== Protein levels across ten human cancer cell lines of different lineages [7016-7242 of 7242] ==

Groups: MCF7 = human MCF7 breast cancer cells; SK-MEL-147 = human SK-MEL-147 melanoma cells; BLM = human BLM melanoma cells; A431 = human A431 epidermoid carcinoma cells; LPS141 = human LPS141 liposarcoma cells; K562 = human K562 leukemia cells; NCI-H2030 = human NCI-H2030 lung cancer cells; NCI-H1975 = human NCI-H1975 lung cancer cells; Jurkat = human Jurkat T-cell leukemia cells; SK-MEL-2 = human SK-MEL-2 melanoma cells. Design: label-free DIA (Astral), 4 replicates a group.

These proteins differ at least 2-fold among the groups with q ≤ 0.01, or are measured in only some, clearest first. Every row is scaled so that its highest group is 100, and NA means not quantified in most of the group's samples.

Gene name	Protein id	MCF7	SK-MEL-147	BLM	A431	LPS141	K562	NCI-H2030	NCI-H1975	Jurkat	SK-MEL-2
EFNB1	P98172	NA	NA	NA	59	100	NA	38	NA	NA	NA
GON4L	Q3T8J9	43	100	98	65	49	88	71	66	71	65
KCNN2	Q9H2S1	NA	NA	NA	NA	41	NA	NA	NA	NA	100
PXDC1	Q5TGL8	NA	57	NA	50	75	NA	NA	81	NA	100
NID1	P14543	NA	49	39	NA	100	NA	NA	NA	NA	28
NSD1	Q96L73	100	47	47	62	87	44	72	57	66	71
DENND5A	Q6IQ26	NA	70	100	NA	47	37	40	93	NA	49
TAF1B	Q53T94	51	100	60	67	52	71	63	40	93	73
CREM	Q03060	NA	NA	NA	NA	NA	47	100	NA	NA	NA
ABHD3	Q8WU67	NA	NA	NA	44	NA	84	NA	NA	100	NA
OR1L8	Q8NGR8	48	NA	100	NA	NA	NA	60	77	57	63
UPRT	Q96BW1	57	74	87	39	64	59	99	69	100	53
HASPIN	Q8TF76	67	74	92	45	100	55	62	58	56	51
ZC4H2	Q9NQZ6	NA	100	NA	NA	56	NA	NA	NA	45	38
BRCA2	P51587	49	100	79	43	56	55	69	NA	88	47
LRP11	Q86VZ4	NA	NA	NA	77	53	NA	100	41	NA	NA
HROB	Q8N3J3	43	53	50	100	68	93	48	66	46	67
SGF29	Q96ES7	100	70	50	49	80	75	76	72	67	85
CEP20	Q96NB1	NA	44	75	100	52	77	98	62	58	49
SUMO1P1/SUMO1	G2XKQ0	53	100	85	68	52	45	65	51	70	68
DXO	O77932	63	56	77	38	NA	71	83	73	44	100
MIS12	Q9H081	41	NA	NA	NA	63	100	81	71	79	55
ATP8B1	O43520	80	NA	40	100	NA	NA	NA	91	NA	NA
SDCCAG8	Q86SQ7	NA	60	54	100	83	90	50	89	84	72
CORO2B	Q9UQ03	NA	NA	NA	42	100	NA	NA	NA	NA	NA
SETD1B	Q9UPS6	100	87	58	47	46	87	38	45	65	NA
LATS2	Q9NRM7	83	NA	86	NA	42	NA	100	53	NA	53
RGPD3/RGPD8/RGPD5	A6NKT7	NA	NA	100	NA	86	NA	47	NA	NA	NA
PGAP2	Q9UHJ9	50	NA	NA	44	NA	NA	100	56	NA	51
CLCN6	P51797	48	91	99	64	84	75	37	NA	100	97
DEF8	Q6ZN54	NA	79	100	60	46	52	NA	NA	NA	72
FOXJ3	Q9UPW0	49	82	95	58	100	61	54	54	92	70
TBC1D32	Q96NH3	52	NA	NA	42	100	NA	73	82	64	NA
SERGEF	Q9UGK8	81	42	77	100	84	61	NA	87	69	49
SIAH2	O43255	100	NA	NA	87	77	54	40	67	99	NA
RENBP	P51606	NA	NA	NA	NA	NA	59	NA	NA	NA	100
PHF19	Q5T6S3	NA	65	100	NA	48	80	66	42	86	84
PLA2G7	Q13093	NA	42	100	NA	NA	NA	NA	NA	NA	83
ERO1B	Q86YB8	NA	49	NA	52	100	96	67	79	84	58
CEP89	Q96ST8	50	NA	100	80	NA	NA	NA	NA	NA	NA
NT5DC3	Q86UY8	NA	100	39	50	59	76	59	68	NA	78
ENDOV	Q8N8Q3	100	NA	NA	NA	NA	NA	NA	68	42	78
NDUFB5	O43674	50	45	51	41	46	100	64	57	58	67
HMX3	A6NHT5	NA	NA	NA	NA	NA	100	NA	NA	44	NA
ZDHHC13	Q8IUH4	59	66	56	61	69	NA	NA	100	78	46
JRK	O75564	69	65	76	NA	49	41	50	NA	100	NA
NFASC	O94856	NA	100	NA	NA	46	NA	NA	NA	NA	NA
TRIM41	Q8WV44	82	71	68	NA	66	83	47	61	95	100
ATP4A	P20648	NA	44	NA	83	99	65	NA	NA	75	100
DAG1	Q14118	78	43	69	77	46	88	69	100	69	69
NDUFA8	P51970	72	54	68	61	49	76	78	100	73	79
ARL6IP4	Q66PJ3	100	73	79	86	84	85	56	46	80	61
SPO11	Q9Y5K1	NA	NA	NA	NA	NA	NA	NA	NA	100	43
NIF3L1	Q9GZT8	98	100	95	54	72	50	85	65	85	91
RAD54L	Q92698	NA	NA	46	47	63	81	NA	NA	100	65
FBXO11	Q86XK2	89	97	100	81	83	86	90	76	50	83
MAGEA10	P43363	NA	73	100	NA	NA	NA	NA	NA	NA	37
C1QBP	Q07021	72	61	72	45	45	73	53	100	64	69
NDUFB6	O95139	100	43	72	80	54	98	83	85	62	77
KAT5	Q92993	86	84	100	47	75	59	68	60	65	71
AMOT	Q4VCS5	45	100	NA	NA	NA	NA	NA	NA	NA	96
MOB3B	Q86TA1	NA	NA	NA	43	NA	100	NA	NA	NA	NA
FAM110A	Q9BQ89	100	NA	NA	99	NA	NA	48	40	NA	NA
SPATC1L	Q9H0A9	90	47	100	NA	NA	NA	NA	NA	NA	NA
BLTP2	Q14667	92	59	NA	62	65	49	100	75	78	47
DHDDS	Q86SQ9	49	56	75	64	62	100	67	41	75	45
WDR4	P57081	47	53	67	52	79	72	100	79	59	43
IFI44	Q8TCB0	NA	100	NA	93	NA	NA	NA	45	NA	55
FBXO45	P0C2W1	68	70	80	78	71	64	42	55	100	51
TXNRD3	Q86VQ6	NA	NA	NA	100	46	NA	70	79	44	NA
LIN54	Q6MZP7	78	78	100	53	89	73	47	72	93	72
TIMM8A	O60220	64	51	NA	41	NA	43	100	65	NA	42
GDPGP1	Q6ZNW5	96	NA	42	52	74	44	100	NA	41	47
ACTL8	Q9H568	NA	NA	100	NA	NA	47	NA	NA	NA	NA
TNK2	Q07912	96	69	63	NA	53	43	100	NA	NA	48
C18orf32	Q8TCD1	57	NA	48	57	NA	33	100	69	45	47
CRTC3	Q6UUV7	63	99	64	73	78	100	78	78	NA	50
CNTRL	Q7Z7A1	NA	NA	53	47	48	100	43	NA	47	NA
VPS54	Q9P1Q0	95	61	43	92	71	94	100	54	62	83
TMOD2	Q9NZR1	NA	100	NA	NA	70	NA	NA	NA	49	NA
SLF2	Q8IX21	45	72	45	57	67	NA	44	100	76	52
FGF13	Q92913	95	NA	NA	NA	46	100	NA	NA	NA	78
CD99L2	Q8TCZ2	NA	NA	NA	NA	NA	54	44	NA	100	NA
SSH1	Q8WYL5	47	NA	NA	46	53	NA	100	NA	NA	51
NOCT	Q9UK39	42	68	90	42	65	74	NA	100	49	92
CPVL	Q9H3G5	NA	NA	NA	NA	100	NA	NA	NA	59	56
OGDHL	Q9ULD0	100	NA	NA	NA	NA	NA	45	NA	56	NA
KLHL9/KLHL13	Q9P2J3	50	60	65	46	100	NA	81	47	NA	68
ARHGEF26	Q96DR7	98	92	NA	NA	100	NA	46	68	NA	84
F2R	P25116	NA	100	64	NA	70	NA	NA	70	NA	47
USP46	P62068	100	67	47	78	61	NA	45	NA	NA	70
RMI2	Q96E14	100	65	59	97	43	86	56	67	87	54
ZNF618	Q5T7W0	61	96	50	70	100	79	84	NA	NA	99
DUSP14	O95147	NA	74	100	46	66	NA	46	NA	NA	97
CLMP	Q9H6B4	NA	70	89	67	100	NA	NA	49	NA	NA
CENPT	Q96BT3	52	56	71	53	81	100	100	64	47	58
SPA17	Q15506	NA	49	98	83	NA	97	NA	100	NA	NA
CCBE1	Q6UXH8	NA	46	100	NA	53	NA	NA	47	NA	NA
ZFAND3	Q9H8U3	46	87	89	53	52	53	69	100	50	77
EIF4EBP2	Q13542	100	NA	NA	NA	NA	44	NA	66	NA	NA
CEBPD	P49716	NA	NA	NA	97	NA	NA	100	46	NA	NA
ACOT4	Q8N9L9	NA	NA	NA	74	45	NA	NA	100	NA	NA
FAM89A	Q96GI7	NA	NA	NA	NA	NA	100	NA	NA	NA	46
PTTG2/PTTG1	Q9NZH5	NA	48	55	67	60	66	54	NA	NA	100
HOXD4	P09016	NA	46	100	NA	NA	NA	NA	NA	NA	NA
PCGF3	Q3KNV8	100	NA	47	NA	NA	59	NA	NA	83	NA
NIPAL3	Q6P499	NA	47	64	88	NA	46	NA	NA	46	100
BTBD1	Q9H0C5	85	100	47	82	93	51	66	62	NA	87
NGFR	P08138	NA	100	NA	NA	NA	NA	NA	NA	NA	66
OR14J1	Q9UGF5	48	NA	NA	NA	NA	NA	NA	NA	100	NA
MLH3	Q9UHC1	57	49	NA	100	NA	NA	53	NA	NA	NA
TBKBP1	A7MCY6	53	NA	NA	NA	NA	100	48	NA	NA	NA
FERMT3	Q86UX7	NA	NA	NA	NA	NA	100	NA	NA	86	NA
UQCC3	Q6UW78	80	NA	100	83	48	81	65	49	NA	NA
SLC25A37	Q9NYZ2	NA	NA	NA	NA	NA	100	77	49	NA	NA
FCHSD1	Q86WN1	68	81	65	71	50	100	NA	58	NA	80
TEDC2	Q7L2K0	50	64	48	51	NA	69	69	57	100	75
PRELID1	Q9Y255	NA	50	100	62	55	NA	98	74	NA	88
BTBD19	C9JJ37	NA	48	NA	NA	NA	NA	NA	NA	NA	100
JAK3	P52333	NA	NA	NA	NA	61	NA	100	69	27	NA
RAB17	Q9H0T7	62	NA	NA	50	NA	NA	NA	52	NA	100
TMED4	Q7Z7H5	72	NA	66	34	26	NA	89	49	44	100
TMEM268	Q5VZI3	47	NA	NA	NA	NA	55	NA	NA	97	100
INA	Q16352	NA	NA	NA	NA	100	NA	NA	NA	65	NA
ITGB6	P18564	65	NA	NA	100	NA	NA	NA	NA	NA	NA
GRAP2	O75791	NA	NA	NA	NA	NA	70	NA	NA	100	NA
IGFBP2	P18065	100	NA	NA	NA	NA	NA	65	NA	47	NA
RAB25	P57735	100	NA	NA	69	NA	NA	NA	NA	NA	NA
NCAM1	P13591	NA	75	NA	NA	100	NA	NA	NA	NA	NA
PLD6	Q8N2A8	69	NA	100	NA	NA	NA	NA	NA	51	NA
PTPN7	P35236	NA	NA	NA	NA	NA	74	NA	NA	100	NA
SSX2	Q16385	NA	NA	NA	NA	NA	68	NA	NA	NA	100
PDE3B	Q13370	97	NA	NA	100	NA	96	76	NA	61	90
RBM41	Q96IZ5	NA	58	NA	100	NA	81	61	61	88	65
CAPN13	Q6MZZ7	NA	NA	100	NA	91	61	74	NA	84	NA
ELAVL3/ELAVL4/ELAVL2	Q14576	NA	78	NA	NA	100	NA	NA	NA	NA	NA
TMEM248	Q9NWD8	91	NA	NA	82	NA	NA	99	100	NA	62
ICAM2	P13598	NA	NA	NA	NA	NA	69	NA	NA	100	NA
ESRP1	Q6NXG1	89	NA	NA	100	NA	NA	NA	NA	NA	NA
KRT87P/KRT86/KRT83/…	A6NCN2	64	97	NA	100	NA	NA	NA	NA	NA	NA
ADGRL2	O95490	NA	100	65	NA	97	NA	NA	NA	NA	NA
MAGEB1	P43366	NA	NA	NA	NA	NA	90	NA	NA	NA	100
RCSD1	Q6JBY9	NA	NA	NA	NA	NA	95	NA	NA	100	NA
MAGEB2	O15479	NA	NA	NA	NA	NA	92	NA	NA	NA	100
ALOX5AP	P20292	NA	NA	NA	NA	NA	NA	NA	NA	100	NA
LY6D	Q14210	NA	NA	NA	100	NA	NA	NA	NA	NA	NA
TRAV8-2/TRAV8-4	A0A0B4J237	NA	NA	NA	NA	NA	NA	NA	NA	100	NA
TRBV12-3/TRBV12-4	P01733	NA	NA	NA	NA	NA	NA	NA	NA	100	NA
SPTB	P11277	NA	NA	NA	NA	NA	100	NA	NA	NA	NA
COL6A3	P12111	NA	NA	NA	NA	100	NA	NA	NA	NA	NA
MAP2	P11137	NA	NA	NA	NA	NA	NA	100	NA	NA	NA
SPTA1	P02549	NA	NA	NA	NA	NA	100	NA	NA	NA	NA
BTK	Q06187	NA	NA	NA	NA	NA	100	NA	NA	NA	NA
CD5	P06127	NA	NA	NA	NA	NA	NA	NA	NA	100	NA
BMX	P51813	NA	NA	NA	NA	NA	NA	NA	NA	NA	100
S100B	P04271	NA	NA	NA	NA	NA	NA	NA	NA	NA	100
IL1RN	P18510	NA	NA	NA	100	NA	NA	NA	NA	NA	NA
HLA-H	P01893	NA	NA	NA	NA	100	NA	NA	NA	NA	NA
ACP5	P13686	NA	NA	NA	NA	NA	NA	NA	NA	NA	100
NXT2	Q9NPJ8	NA	NA	100	NA	NA	NA	NA	NA	NA	NA
CA14	Q9ULX7	NA	NA	NA	NA	NA	NA	NA	NA	NA	100
SDC2	P34741	NA	NA	NA	NA	100	NA	NA	NA	NA	NA
CRABP1	P29762	100	NA	NA	NA	NA	NA	NA	NA	NA	NA
LCN2	P80188	NA	NA	NA	100	NA	NA	NA	NA	NA	NA
ICAM3	P32942	NA	NA	NA	NA	NA	NA	NA	NA	100	NA
IKZF2	Q9UKS7	NA	NA	NA	NA	NA	NA	NA	NA	100	NA
SASH3	O75995	NA	NA	NA	NA	NA	NA	NA	NA	100	NA
PMEL	P40967	NA	NA	NA	NA	NA	NA	NA	NA	NA	100
BIN2	Q9UBW5	NA	NA	NA	NA	NA	NA	NA	NA	100	NA
AGR2	O95994	100	NA	NA	NA	NA	NA	NA	NA	NA	NA
VCY	O14598	NA	NA	NA	NA	NA	NA	NA	NA	NA	100
CXCR4	P61073	NA	NA	NA	NA	NA	NA	NA	NA	100	NA
ERMAP	Q96PL5	NA	NA	NA	NA	NA	100	NA	NA	NA	NA
HLA-DRA	P01903	NA	100	NA	NA	NA	NA	NA	NA	NA	NA
RAB33A	Q14088	NA	NA	NA	NA	NA	NA	NA	NA	100	NA
SH2D1A	O60880	NA	NA	NA	NA	NA	NA	NA	NA	100	NA
CD3D	P04234	NA	NA	NA	NA	NA	NA	NA	NA	100	NA
ANKRD22	Q5VYY1	NA	NA	NA	100	NA	NA	NA	NA	NA	NA
GIMAP6	Q6P9H5	NA	NA	NA	NA	NA	NA	NA	NA	100	NA
NLRP7	Q8WX94	NA	NA	NA	100	NA	NA	NA	NA	NA	NA
GATA1	P15976	NA	NA	NA	NA	NA	100	NA	NA	NA	NA
PI16	Q6UXB8	NA	NA	NA	NA	NA	NA	NA	NA	100	NA
CD247	P20963	NA	NA	NA	NA	NA	NA	NA	NA	100	NA
SKAP1	Q86WV1	NA	NA	NA	NA	NA	NA	NA	NA	100	NA
PDE1A	P54750	NA	NA	NA	NA	NA	NA	100	NA	NA	NA
CD3G	P09693	NA	NA	NA	NA	NA	NA	NA	NA	100	NA
MLANA	Q16655	NA	NA	NA	NA	NA	NA	NA	NA	NA	100
LCK	P06239	NA	NA	NA	NA	NA	NA	NA	NA	100	NA
CA1	P00915	NA	NA	NA	NA	NA	100	NA	NA	NA	NA
HSPB6	O14558	NA	NA	NA	NA	NA	NA	NA	100	NA	NA
SAA1/SAA2	P0DJI8	NA	NA	NA	100	NA	NA	NA	NA	NA	NA
SCEL	O95171	NA	NA	NA	NA	NA	NA	100	NA	NA	NA
C11orf96	Q7Z7L8	NA	NA	NA	NA	100	NA	NA	NA	NA	NA
GDA	Q9Y2T3	NA	NA	NA	100	NA	NA	NA	NA	NA	NA
ELAPOR1	Q6UXG2	100	NA	NA	NA	NA	NA	NA	NA	NA	NA
GIMAP4	Q9NUV9	NA	NA	NA	NA	NA	NA	NA	NA	100	NA
DCDC2	Q9UHG0	100	NA	NA	NA	NA	NA	NA	NA	NA	NA
RBMY1B	A6NDE4	NA	NA	NA	NA	NA	NA	NA	NA	NA	100
THEMIS	Q8N1K5	NA	NA	NA	NA	NA	NA	NA	NA	100	NA
SEPTIN1	Q8WYJ6	NA	NA	NA	NA	NA	NA	NA	NA	100	NA
GSTM5/GSTM1	P46439	NA	NA	NA	NA	NA	NA	NA	NA	100	NA
CD3E	P07766	NA	NA	NA	NA	NA	NA	NA	NA	100	NA
HLA-DPA1	P20036	NA	100	NA	NA	NA	NA	NA	NA	NA	NA
ENPEP	Q07075	NA	NA	NA	NA	100	NA	NA	NA	NA	NA
COL17A1	Q9UMD9	NA	NA	NA	100	NA	NA	NA	NA	NA	NA
DPP4	P27487	NA	NA	NA	NA	NA	NA	NA	100	NA	NA
GBP6	Q6ZN66	NA	NA	NA	100	NA	NA	NA	NA	NA	NA
MYO1G	B0I1T2	NA	NA	NA	NA	NA	NA	NA	NA	100	NA
ZAP70	P43403	NA	NA	NA	NA	NA	NA	NA	NA	100	NA
CLIC2	O15247	NA	NA	NA	NA	NA	100	NA	NA	NA	NA
LDOC1	O95751	NA	NA	NA	NA	NA	NA	NA	100	NA	NA
IL1A	P01583	NA	NA	NA	100	NA	NA	NA	NA	NA	NA
PAGE1	O75459	NA	NA	NA	NA	NA	100	NA	NA	NA	NA
HBQ1	P09105	NA	NA	NA	NA	NA	100	NA	NA	NA	NA
SH3BGR	P55822	NA	NA	NA	NA	NA	100	NA	NA	NA	NA
S100A1	P23297	NA	NA	NA	NA	NA	NA	NA	NA	NA	100
TP63	Q9H3D4	NA	NA	NA	100	NA	NA	NA	NA	NA	NA
SLC6A14	Q9UN76	100	NA	NA	NA	NA	NA	NA	NA	NA	NA
ABCD2	Q9UBJ2	NA	NA	NA	NA	NA	NA	100	NA	NA	NA
FBP2	O00757	100	NA	NA	NA	NA	NA	NA	NA	NA	NA
CALB1	P05937	NA	NA	NA	NA	NA	100	NA	NA	NA	NA
CRMP1	Q14194	NA	NA	NA	NA	100	NA	NA	NA	NA	NA
DCT	P40126	NA	NA	NA	NA	NA	NA	NA	NA	NA	100
HIC2	Q96JB3	NA	NA	NA	NA	NA	100	NA	NA	NA	NA
ARHGAP6	O43182	NA	NA	NA	NA	NA	100	NA	NA	NA	NA
MAT1A	Q00266	NA	NA	NA	NA	NA	NA	NA	NA	NA	100
TRB/TRBC1	P0DTU4	NA	NA	NA	NA	NA	NA	NA	NA	100	NA